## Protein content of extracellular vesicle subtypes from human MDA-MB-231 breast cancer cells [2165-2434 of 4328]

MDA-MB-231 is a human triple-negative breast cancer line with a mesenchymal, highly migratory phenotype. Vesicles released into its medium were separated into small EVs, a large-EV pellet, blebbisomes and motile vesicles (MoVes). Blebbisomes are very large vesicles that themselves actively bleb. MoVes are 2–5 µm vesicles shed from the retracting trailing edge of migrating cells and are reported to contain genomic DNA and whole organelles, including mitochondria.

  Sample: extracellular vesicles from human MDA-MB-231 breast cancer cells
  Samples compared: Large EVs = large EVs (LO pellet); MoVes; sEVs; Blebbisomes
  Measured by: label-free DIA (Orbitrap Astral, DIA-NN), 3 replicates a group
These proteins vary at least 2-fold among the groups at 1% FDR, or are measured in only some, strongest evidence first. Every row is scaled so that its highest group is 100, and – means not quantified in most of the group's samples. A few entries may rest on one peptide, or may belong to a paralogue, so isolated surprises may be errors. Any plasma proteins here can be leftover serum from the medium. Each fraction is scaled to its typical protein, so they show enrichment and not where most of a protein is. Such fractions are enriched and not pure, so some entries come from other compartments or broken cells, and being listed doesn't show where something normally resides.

  NARS1  Large EVs = 36, MoVes = 57, sEVs = 100, Blebbisomes = 47
  EHD3  Large EVs = 86, MoVes = 49, sEVs = 100, Blebbisomes = 12
  TPX2  Large EVs = 33, MoVes = –, sEVs = 100, Blebbisomes = 13
  CAND1  Large EVs = 100, MoVes = 56, sEVs = 37, Blebbisomes = 50
  PVR  Large EVs = 60, MoVes = 100, sEVs = 35, Blebbisomes = 56
  CASK  Large EVs = 100, MoVes = 93, sEVs = 82, Blebbisomes = 40
  IL6  Large EVs = 50, MoVes = 60, sEVs = 100, Blebbisomes = 20
  GUSB  Large EVs = 57, MoVes = 100, sEVs = 26, Blebbisomes = 48
  TRIM56  Large EVs = 100, MoVes = 23, sEVs = 40, Blebbisomes = 32
  THBD  Large EVs = 25, MoVes = 24, sEVs = 100, Blebbisomes = 22
  TRIM33  Large EVs = 100, MoVes = 23, sEVs = 90, Blebbisomes = 38
  MACO1  Large EVs = –, MoVes = 21, sEVs = 100, Blebbisomes = 46
  ALDH1A1  Large EVs = 17, MoVes = 23, sEVs = 100, Blebbisomes = –
  SLC30A6  Large EVs = 72, MoVes = 100, sEVs = 24, Blebbisomes = 42
  VAMP8  Large EVs = 71, MoVes = 30, sEVs = 100, Blebbisomes = 59
  STRAP  Large EVs = 33, MoVes = 42, sEVs = 100, Blebbisomes = 48
  NFYB  Large EVs = 26, MoVes = 11, sEVs = 100, Blebbisomes = 19
  LRWD1  Large EVs = –, MoVes = 16, sEVs = 100, Blebbisomes = 29
  MDC1  Large EVs = 94, MoVes = 19, sEVs = 100, Blebbisomes = 33
  RPL5  Large EVs = 45, MoVes = 32, sEVs = 100, Blebbisomes = 52
  RPL31  Large EVs = 33, MoVes = 29, sEVs = 30, Blebbisomes = 100
  CSPG4  Large EVs = 7, MoVes = 12, sEVs = 100, Blebbisomes = 9
  RIPK1  Large EVs = 26, MoVes = 77, sEVs = 56, Blebbisomes = 100
  PFN1  Large EVs = 100, MoVes = 83, sEVs = 37, Blebbisomes = 97
  NFKBIB  Large EVs = –, MoVes = 7, sEVs = 100, Blebbisomes = 74
  PHKA2  Large EVs = –, MoVes = 18, sEVs = 100, Blebbisomes = 16
  CMTR1  Large EVs = 27, MoVes = 24, sEVs = 100, Blebbisomes = 33
  CYP2S1  Large EVs = 53, MoVes = 100, sEVs = 12, Blebbisomes = 56
  MTG2  Large EVs = 54, MoVes = 100, sEVs = 13, Blebbisomes = 39
  GHDC  Large EVs = 66, MoVes = 58, sEVs = 27, Blebbisomes = 100
  RNF144B  Large EVs = –, MoVes = 14, sEVs = 100, Blebbisomes = 35
  PEX13  Large EVs = 100, MoVes = 91, sEVs = 10, Blebbisomes = 55
  MFSD8  Large EVs = 32, MoVes = 33, sEVs = 100, Blebbisomes = 46
  ZNF207  Large EVs = 100, MoVes = 24, sEVs = 55, Blebbisomes = 42
  NOTCH3  Large EVs = 100, MoVes = 15, sEVs = 55, Blebbisomes = –
  GRHPR  Large EVs = 41, MoVes = 100, sEVs = 31, Blebbisomes = 66
  THOC6  Large EVs = 25, MoVes = 25, sEVs = 100, Blebbisomes = 25
  GPT2  Large EVs = –, MoVes = 100, sEVs = 16, Blebbisomes = 67
  LYN  Large EVs = 38, MoVes = 61, sEVs = 100, Blebbisomes = 50
  POP4  Large EVs = 28, MoVes = –, sEVs = 100, Blebbisomes = 18
  ITGA1  Large EVs = 74, MoVes = 54, sEVs = 100, Blebbisomes = 32
  WDR18  Large EVs = 48, MoVes = 21, sEVs = 100, Blebbisomes = 38
  CTNNB1  Large EVs = 100, MoVes = 89, sEVs = 61, Blebbisomes = 34
  B3GAT3  Large EVs = 63, MoVes = 100, sEVs = 32, Blebbisomes = 29
  CHPF2  Large EVs = 36, MoVes = 100, sEVs = 31, Blebbisomes = 48
  TIMM17A  Large EVs = 21, MoVes = 100, sEVs = –, Blebbisomes = 75
  PEBP1  Large EVs = 100, MoVes = 73, sEVs = 36, Blebbisomes = 79
  SMU1  Large EVs = 68, MoVes = 27, sEVs = 100, Blebbisomes = 38
  COL6A1  Large EVs = 56, MoVes = 42, sEVs = 100, Blebbisomes = 24
  TMEM214  Large EVs = 74, MoVes = 100, sEVs = 29, Blebbisomes = 90
  HNRNPA0  Large EVs = 27, MoVes = 23, sEVs = 100, Blebbisomes = 33
  DOCK5  Large EVs = 35, MoVes = 75, sEVs = 55, Blebbisomes = 100
  RNPS1  Large EVs = –, MoVes = 12, sEVs = 100, Blebbisomes = 53
  CKAP5  Large EVs = 60, MoVes = 71, sEVs = 37, Blebbisomes = 100
  GBF1  Large EVs = 33, MoVes = 69, sEVs = 59, Blebbisomes = 100
  RNASET2  Large EVs = 100, MoVes = 28, sEVs = –, Blebbisomes = 17
  IPO5  Large EVs = 75, MoVes = 92, sEVs = 40, Blebbisomes = 100
  RCL1  Large EVs = 30, MoVes = 25, sEVs = 100, Blebbisomes = 34
  IMPDH2  Large EVs = 38, MoVes = 91, sEVs = 100, Blebbisomes = 100
  EVI2A  Large EVs = 49, MoVes = 30, sEVs = 100, Blebbisomes = 41
  CPSF7  Large EVs = 57, MoVes = 17, sEVs = 100, Blebbisomes = 30
  ECPAS  Large EVs = 32, MoVes = 50, sEVs = 100, Blebbisomes = 63
  AKR1C3  Large EVs = 100, MoVes = 30, sEVs = 32, Blebbisomes = 59
  F2RL1  Large EVs = 14, MoVes = 15, sEVs = 100, Blebbisomes = 44
  TRIM47  Large EVs = 20, MoVes = 39, sEVs = 100, Blebbisomes = 35
  PMS2P11  Large EVs = –, MoVes = 19, sEVs = 100, Blebbisomes = 34
  NCAPG  Large EVs = 27, MoVes = 68, sEVs = 77, Blebbisomes = 100
  HNRNPAB  Large EVs = 100, MoVes = 27, sEVs = 95, Blebbisomes = 98
  DNAJB1  Large EVs = 33, MoVes = 56, sEVs = 100, Blebbisomes = 76
  ARHGEF2  Large EVs = 29, MoVes = 98, sEVs = 100, Blebbisomes = 95
  CPNE3  Large EVs = 74, MoVes = 67, sEVs = 100, Blebbisomes = 38
  ANLN  Large EVs = 46, MoVes = 100, sEVs = 37, Blebbisomes = 63
  PET100  Large EVs = 14, MoVes = 100, sEVs = –, Blebbisomes = 63
  STARD3NL  Large EVs = 59, MoVes = 28, sEVs = 100, Blebbisomes = 61
  LUZP1  Large EVs = 100, MoVes = 69, sEVs = 27, Blebbisomes = 51
  YWHAB  Large EVs = 100, MoVes = 64, sEVs = 34, Blebbisomes = 51
  LRP1  Large EVs = 32, MoVes = 70, sEVs = 100, Blebbisomes = 29
  COL3A1  Large EVs = 100, MoVes = –, sEVs = 25, Blebbisomes = –
  GALK1  Large EVs = 23, MoVes = 43, sEVs = 100, Blebbisomes = 32
  HS3ST1  Large EVs = 23, MoVes = 8, sEVs = 100, Blebbisomes = 6
  RPS6  Large EVs = 49, MoVes = 37, sEVs = 100, Blebbisomes = 36
  WASF2  Large EVs = 62, MoVes = 30, sEVs = 100, Blebbisomes = 37
  UQCC5  Large EVs = 21, MoVes = 50, sEVs = –, Blebbisomes = 100
  NCBP2  Large EVs = –, MoVes = 20, sEVs = 100, Blebbisomes = 46
  TMC6  Large EVs = 71, MoVes = 28, sEVs = 100, Blebbisomes = 32
  PURA  Large EVs = 100, MoVes = 37, sEVs = 50, Blebbisomes = 54
  ILF3  Large EVs = 100, MoVes = 36, sEVs = 78, Blebbisomes = 95
  STAM  Large EVs = 30, MoVes = 35, sEVs = 100, Blebbisomes = 59
  DPP4  Large EVs = 100, MoVes = 52, sEVs = 90, Blebbisomes = 26
  HDDC2  Large EVs = 100, MoVes = 42, sEVs = 24, Blebbisomes = 41
  CCAR1  Large EVs = 73, MoVes = 10, sEVs = 100, Blebbisomes = 35
  NCAPH2  Large EVs = –, MoVes = 16, sEVs = 100, Blebbisomes = 22
  RPL10  Large EVs = 31, MoVes = 52, sEVs = 100, Blebbisomes = 64
  H2BC12  Large EVs = 16, MoVes = –, sEVs = 100, Blebbisomes = 15
  FLNC  Large EVs = 70, MoVes = 100, sEVs = 39, Blebbisomes = 87
  MGAT5  Large EVs = 62, MoVes = 100, sEVs = 23, Blebbisomes = 39
  AGO2  Large EVs = 29, MoVes = 40, sEVs = 100, Blebbisomes = 48
  UQCC4  Large EVs = 23, MoVes = 100, sEVs = –, Blebbisomes = 93
  EIF3H  Large EVs = 95, MoVes = 37, sEVs = 100, Blebbisomes = 56
  ISY1  Large EVs = 100, MoVes = 17, sEVs = 56, Blebbisomes = 24
  MED14  Large EVs = 25, MoVes = 19, sEVs = 100, Blebbisomes = 26
  SEPTIN9  Large EVs = 100, MoVes = 50, sEVs = 56, Blebbisomes = 31
  PRODH  Large EVs = 100, MoVes = 24, sEVs = –, Blebbisomes = –
  CHCHD4  Large EVs = 16, MoVes = 100, sEVs = –, Blebbisomes = 42
  SLMAP  Large EVs = 100, MoVes = 44, sEVs = 26, Blebbisomes = 68
  TBC1D2  Large EVs = 34, MoVes = 95, sEVs = 99, Blebbisomes = 100
  TMEM30A  Large EVs = 52, MoVes = 100, sEVs = 36, Blebbisomes = 68
  ATP2C1  Large EVs = 38, MoVes = 92, sEVs = 100, Blebbisomes = 99
  DDX27  Large EVs = 36, MoVes = 27, sEVs = 100, Blebbisomes = 61
  KRT19  Large EVs = 36, MoVes = 42, sEVs = 100, Blebbisomes = 54
  NIBAN2  Large EVs = 100, MoVes = 42, sEVs = 44, Blebbisomes = 42
  TTYH2  Large EVs = –, MoVes = 11, sEVs = 100, Blebbisomes = 36
  ARL1  Large EVs = 36, MoVes = 100, sEVs = 62, Blebbisomes = 89
  PFDN1  Large EVs = 100, MoVes = 100, sEVs = 35, Blebbisomes = 74
  CAPZB  Large EVs = 97, MoVes = 100, sEVs = 39, Blebbisomes = 90
  TUBGCP2  Large EVs = 27, MoVes = 29, sEVs = 100, Blebbisomes = 53
  PIP4P1  Large EVs = 37, MoVes = 44, sEVs = 100, Blebbisomes = 53
  PGAP2  Large EVs = 43, MoVes = 100, sEVs = 18, Blebbisomes = 29
  SERPINB9  Large EVs = 78, MoVes = 100, sEVs = 36, Blebbisomes = 78
  SNRPA1  Large EVs = 53, MoVes = 29, sEVs = 100, Blebbisomes = 41
  FLOT1  Large EVs = 48, MoVes = 37, sEVs = 100, Blebbisomes = 57
  RAB5C  Large EVs = 70, MoVes = 41, sEVs = 100, Blebbisomes = 55
  POLR2A  Large EVs = 27, MoVes = 25, sEVs = 100, Blebbisomes = 20
  CCDC93  Large EVs = 28, MoVes = 42, sEVs = 100, Blebbisomes = 41
  IFIT5  Large EVs = 28, MoVes = 51, sEVs = 100, Blebbisomes = 74
  FAM50A  Large EVs = 100, MoVes = 30, sEVs = 36, Blebbisomes = 25
  HNRNPR  Large EVs = 100, MoVes = 36, sEVs = 93, Blebbisomes = 76
  SQLE  Large EVs = 100, MoVes = 50, sEVs = 11, Blebbisomes = 36
  OAS3  Large EVs = 27, MoVes = 47, sEVs = 100, Blebbisomes = 64
  PSMD14  Large EVs = 32, MoVes = 37, sEVs = 100, Blebbisomes = 47
  SEC16A  Large EVs = 37, MoVes = 35, sEVs = 100, Blebbisomes = 59
  SENP3  Large EVs = –, MoVes = 20, sEVs = 100, Blebbisomes = 38
  RAB11B  Large EVs = 100, MoVes = 33, sEVs = 53, Blebbisomes = 26
  SRSF4  Large EVs = –, MoVes = –, sEVs = 100, Blebbisomes = 17
  CHMP1B  Large EVs = 30, MoVes = 22, sEVs = 100, Blebbisomes = 22
  ITPRIP  Large EVs = 68, MoVes = 94, sEVs = 14, Blebbisomes = 100
  SACS  Large EVs = 49, MoVes = 25, sEVs = 100, Blebbisomes = 45
  ATR  Large EVs = 36, MoVes = 21, sEVs = 100, Blebbisomes = 20
  UBE2Q1  Large EVs = 100, MoVes = 32, sEVs = 27, Blebbisomes = 37
  AMPD3  Large EVs = 100, MoVes = 18, sEVs = 24, Blebbisomes = –
  SPP1  Large EVs = 100, MoVes = –, sEVs = 24, Blebbisomes = –
  PIGBOS1  Large EVs = 23, MoVes = 100, sEVs = –, Blebbisomes = 76
  ATP8A1  Large EVs = 100, MoVes = 91, sEVs = 22, Blebbisomes = 50
  GBA1  Large EVs = 47, MoVes = 80, sEVs = 42, Blebbisomes = 100
  PACSIN3  Large EVs = 37, MoVes = 49, sEVs = 100, Blebbisomes = 48
  CST2  Large EVs = 36, MoVes = 100, sEVs = 14, Blebbisomes = 36
  HEXA  Large EVs = 81, MoVes = 100, sEVs = 34, Blebbisomes = 87
  PIP4P2  Large EVs = 25, MoVes = 42, sEVs = 100, Blebbisomes = 36
  HNRNPA2B1  Large EVs = 69, MoVes = 39, sEVs = 100, Blebbisomes = 90
  GFPT1  Large EVs = 35, MoVes = 51, sEVs = 100, Blebbisomes = 65
  MTFP1  Large EVs = 41, MoVes = 84, sEVs = –, Blebbisomes = 100
  MTFMT  Large EVs = 100, MoVes = 59, sEVs = 25, Blebbisomes = 38
  CSF1  Large EVs = 36, MoVes = 25, sEVs = 100, Blebbisomes = 22
  RPL6  Large EVs = 54, MoVes = 37, sEVs = 63, Blebbisomes = 100
  UBE2L3  Large EVs = 100, MoVes = 76, sEVs = 34, Blebbisomes = 75
  ARIH2  Large EVs = 100, MoVes = 30, sEVs = 41, Blebbisomes = 38
  MCUR1  Large EVs = 44, MoVes = 100, sEVs = –, Blebbisomes = 95
  HAL  Large EVs = 100, MoVes = 21, sEVs = 12, Blebbisomes = 26
  DKC1  Large EVs = 41, MoVes = 30, sEVs = 100, Blebbisomes = 43
  WWP1  Large EVs = 17, MoVes = 27, sEVs = 100, Blebbisomes = 36
  SPINT2  Large EVs = 34, MoVes = 91, sEVs = 53, Blebbisomes = 100
  FERMT2  Large EVs = 98, MoVes = 69, sEVs = 100, Blebbisomes = 40
  FSCN1  Large EVs = 100, MoVes = 60, sEVs = 36, Blebbisomes = 42
  RPSA  Large EVs = 47, MoVes = 40, sEVs = 100, Blebbisomes = 67
  SIRT1  Large EVs = 100, MoVes = 42, sEVs = 97, Blebbisomes = 23
  SULT1E1  Large EVs = –, MoVes = 40, sEVs = 100, Blebbisomes = 15
  EPHX2  Large EVs = –, MoVes = 34, sEVs = 100, Blebbisomes = 11
  HPRT1  Large EVs = 78, MoVes = 100, sEVs = 36, Blebbisomes = 63
  COPB1  Large EVs = 40, MoVes = 83, sEVs = 89, Blebbisomes = 100
  CTSB  Large EVs = 33, MoVes = 72, sEVs = 57, Blebbisomes = 100
  SMPD1  Large EVs = 100, MoVes = 86, sEVs = 31, Blebbisomes = 96
  KIF13A  Large EVs = 100, MoVes = 19, sEVs = 41, Blebbisomes = 23
  EEF1A2  Large EVs = –, MoVes = 44, sEVs = 100, Blebbisomes = 24
  SDHD  Large EVs = 45, MoVes = 100, sEVs = –, Blebbisomes = 61
  RHOBTB3  Large EVs = 29, MoVes = 70, sEVs = 100, Blebbisomes = 60
  ECHDC3  Large EVs = 100, MoVes = 28, sEVs = –, Blebbisomes = 11
  NPC1  Large EVs = 39, MoVes = 91, sEVs = 100, Blebbisomes = 60
  FIP1L1  Large EVs = –, MoVes = 10, sEVs = 100, Blebbisomes = 19
  DHX16  Large EVs = 28, MoVes = 14, sEVs = 100, Blebbisomes = 23
  DES  Large EVs = 100, MoVes = 31, sEVs = 13, Blebbisomes = 65
  DCAKD  Large EVs = 100, MoVes = 45, sEVs = 13, Blebbisomes = 58
  MATR3  Large EVs = 63, MoVes = 26, sEVs = 100, Blebbisomes = 52
  FAT4  Large EVs = 73, MoVes = 40, sEVs = 100, Blebbisomes = 47
  ALKBH1  Large EVs = –, MoVes = 100, sEVs = 19, Blebbisomes = 47
  HMOX1  Large EVs = 100, MoVes = 31, sEVs = 43, Blebbisomes = 22
  STK24  Large EVs = 100, MoVes = 46, sEVs = 55, Blebbisomes = 38
  SLC25A36  Large EVs = 29, MoVes = 100, sEVs = –, Blebbisomes = 66
  TIMM10B  Large EVs = 27, MoVes = 100, sEVs = –, Blebbisomes = 83
  AIMP1  Large EVs = 30, MoVes = 52, sEVs = 88, Blebbisomes = 100
  NPEPPS  Large EVs = 100, MoVes = 92, sEVs = 42, Blebbisomes = 65
  SHISA4  Large EVs = 25, MoVes = 59, sEVs = 100, Blebbisomes = 53
  TMEM87B  Large EVs = 70, MoVes = 100, sEVs = 30, Blebbisomes = 57
  VCP  Large EVs = 100, MoVes = 51, sEVs = 43, Blebbisomes = 60
  LAMB3  Large EVs = 38, MoVes = 100, sEVs = 32, Blebbisomes = 32
  NOC4L  Large EVs = 25, MoVes = 41, sEVs = 100, Blebbisomes = 45
  PFDN5  Large EVs = 61, MoVes = 100, sEVs = 29, Blebbisomes = 72
  IDH1  Large EVs = 100, MoVes = 36, sEVs = 44, Blebbisomes = 38
  HERC4  Large EVs = 32, MoVes = 74, sEVs = 100, Blebbisomes = 74
  TJP1  Large EVs = 100, MoVes = 86, sEVs = 36, Blebbisomes = 66
  LSM1  Large EVs = 100, MoVes = 69, sEVs = 25, Blebbisomes = 85
  RPL35A  Large EVs = 32, MoVes = 41, sEVs = 100, Blebbisomes = 92
  SLC16A2  Large EVs = 82, MoVes = 27, sEVs = 100, Blebbisomes = 14
  ADGRG1  Large EVs = 51, MoVes = 28, sEVs = 100, Blebbisomes = 45
  CPSF4  Large EVs = –, MoVes = 37, sEVs = 100, Blebbisomes = 18
  TSPAN3  Large EVs = 34, MoVes = 35, sEVs = 100, Blebbisomes = 49
  S100A14  Large EVs = 100, MoVes = 19, sEVs = 8, Blebbisomes = 18
  PTPN23  Large EVs = 36, MoVes = 43, sEVs = 100, Blebbisomes = 65
  CYBA  Large EVs = 50, MoVes = 100, sEVs = 28, Blebbisomes = 78
  IFNGR1  Large EVs = 23, MoVes = 32, sEVs = 100, Blebbisomes = 63
  NMT2  Large EVs = 30, MoVes = 41, sEVs = 100, Blebbisomes = 50
  ABHD14B  Large EVs = 100, MoVes = 99, sEVs = 26, Blebbisomes = 93
  PTPRG  Large EVs = 39, MoVes = 34, sEVs = 100, Blebbisomes = 34
  SHMT1  Large EVs = 54, MoVes = 31, sEVs = 100, Blebbisomes = 52
  DTD1  Large EVs = 65, MoVes = 97, sEVs = 30, Blebbisomes = 100
  SERPINB6  Large EVs = 100, MoVes = 68, sEVs = 32, Blebbisomes = 43
  YIF1B  Large EVs = 76, MoVes = 100, sEVs = 20, Blebbisomes = 60
  SNRNP70  Large EVs = 54, MoVes = 22, sEVs = 100, Blebbisomes = 54
  AP2A1  Large EVs = 48, MoVes = 100, sEVs = 40, Blebbisomes = 71
  ALDH3B1  Large EVs = 38, MoVes = 58, sEVs = 100, Blebbisomes = 81
  RDH10  Large EVs = 82, MoVes = 100, sEVs = 29, Blebbisomes = 17
  WDR26  Large EVs = 29, MoVes = 41, sEVs = 100, Blebbisomes = 55
  RPL14  Large EVs = 36, MoVes = 47, sEVs = 100, Blebbisomes = 70
  POLR2B  Large EVs = 35, MoVes = 29, sEVs = 100, Blebbisomes = 35
  CAPN1  Large EVs = 100, MoVes = 61, sEVs = 40, Blebbisomes = 76
  SLC1A5  Large EVs = 100, MoVes = 74, sEVs = 86, Blebbisomes = 38
  SNRPB2  Large EVs = 39, MoVes = 14, sEVs = 100, Blebbisomes = 37
  CPM  Large EVs = 40, MoVes = 100, sEVs = 91, Blebbisomes = 29
  EPM2AIP1  Large EVs = 100, MoVes = 44, sEVs = 22, Blebbisomes = 40
  OSMR  Large EVs = 34, MoVes = 64, sEVs = 77, Blebbisomes = 100
  TMEM165  Large EVs = 41, MoVes = 100, sEVs = 38, Blebbisomes = 55
  ITSN2  Large EVs = 100, MoVes = 18, sEVs = 27, Blebbisomes = 17
  FAM210B  Large EVs = 16, MoVes = 100, sEVs = –, Blebbisomes = 76
  HECTD4  Large EVs = 65, MoVes = 28, sEVs = 100, Blebbisomes = 35
  BAG3  Large EVs = 49, MoVes = 35, sEVs = 100, Blebbisomes = 63
  SORCS2  Large EVs = 100, MoVes = 83, sEVs = 42, Blebbisomes = 76
  EMP3  Large EVs = 100, MoVes = 74, sEVs = 33, Blebbisomes = 54
  G3BP1  Large EVs = 100, MoVes = 33, sEVs = 71, Blebbisomes = 43
  NVL  Large EVs = –, MoVes = 14, sEVs = 100, Blebbisomes = 16
  ACAT2  Large EVs = 100, MoVes = 25, sEVs = 22, Blebbisomes = 34
  SMARCC1  Large EVs = 100, MoVes = 24, sEVs = 27, Blebbisomes = 12
  GMFB  Large EVs = 100, MoVes = 55, sEVs = 35, Blebbisomes = 69
  CSK  Large EVs = 29, MoVes = 51, sEVs = 100, Blebbisomes = 61
  PHLDA2  Large EVs = 32, MoVes = 100, sEVs = 85, Blebbisomes = 53
  MED20  Large EVs = –, MoVes = 12, sEVs = 100, Blebbisomes = 29
  TIMM8B  Large EVs = 26, MoVes = 100, sEVs = –, Blebbisomes = 41
  LDLR  Large EVs = 38, MoVes = 64, sEVs = 39, Blebbisomes = 100
  SDF4  Large EVs = 30, MoVes = 100, sEVs = 28, Blebbisomes = 48
  TMEM138  Large EVs = 100, MoVes = 54, sEVs = 24, Blebbisomes = 40
  CSDE1  Large EVs = 30, MoVes = 72, sEVs = 100, Blebbisomes = 99
  IRS2  Large EVs = 14, MoVes = 48, sEVs = 100, Blebbisomes = 55
  TMEM218  Large EVs = 100, MoVes = 91, sEVs = 24, Blebbisomes = 47
  DCK  Large EVs = 32, MoVes = 38, sEVs = 100, Blebbisomes = 26
  COASY  Large EVs = 38, MoVes = 97, sEVs = 100, Blebbisomes = 64
  MSN  Large EVs = 64, MoVes = 100, sEVs = 38, Blebbisomes = 50
  DNAAF10  Large EVs = 55, MoVes = 24, sEVs = 100, Blebbisomes = 43
  NPTN  Large EVs = 60, MoVes = 100, sEVs = 27, Blebbisomes = 50
  AKR1B10  Large EVs = 32, MoVes = 42, sEVs = 100, Blebbisomes = 22
  FLII  Large EVs = 39, MoVes = 68, sEVs = 100, Blebbisomes = 86
  DUSP12  Large EVs = 27, MoVes = 52, sEVs = 100, Blebbisomes = 63
  INCENP  Large EVs = –, MoVes = 100, sEVs = 19, Blebbisomes = 59
  MELTF  Large EVs = 88, MoVes = 89, sEVs = 100, Blebbisomes = 43
  PTRHD1  Large EVs = 57, MoVes = 100, sEVs = 22, Blebbisomes = 82
  UBB  Large EVs = –, MoVes = –, sEVs = 100, Blebbisomes = 19
  FARSB  Large EVs = 39, MoVes = 34, sEVs = 100, Blebbisomes = 31
  CDK2  Large EVs = 27, MoVes = 35, sEVs = 100, Blebbisomes = 38
  COMT  Large EVs = 52, MoVes = 97, sEVs = 27, Blebbisomes = 100
  CUL9  Large EVs = 100, MoVes = 33, sEVs = 78, Blebbisomes = 35
  MAPK3  Large EVs = 21, MoVes = 26, sEVs = 100, Blebbisomes = 27
  ITM2C  Large EVs = 35, MoVes = 45, sEVs = 55, Blebbisomes = 100
  PRMT1  Large EVs = 41, MoVes = 37, sEVs = 100, Blebbisomes = 52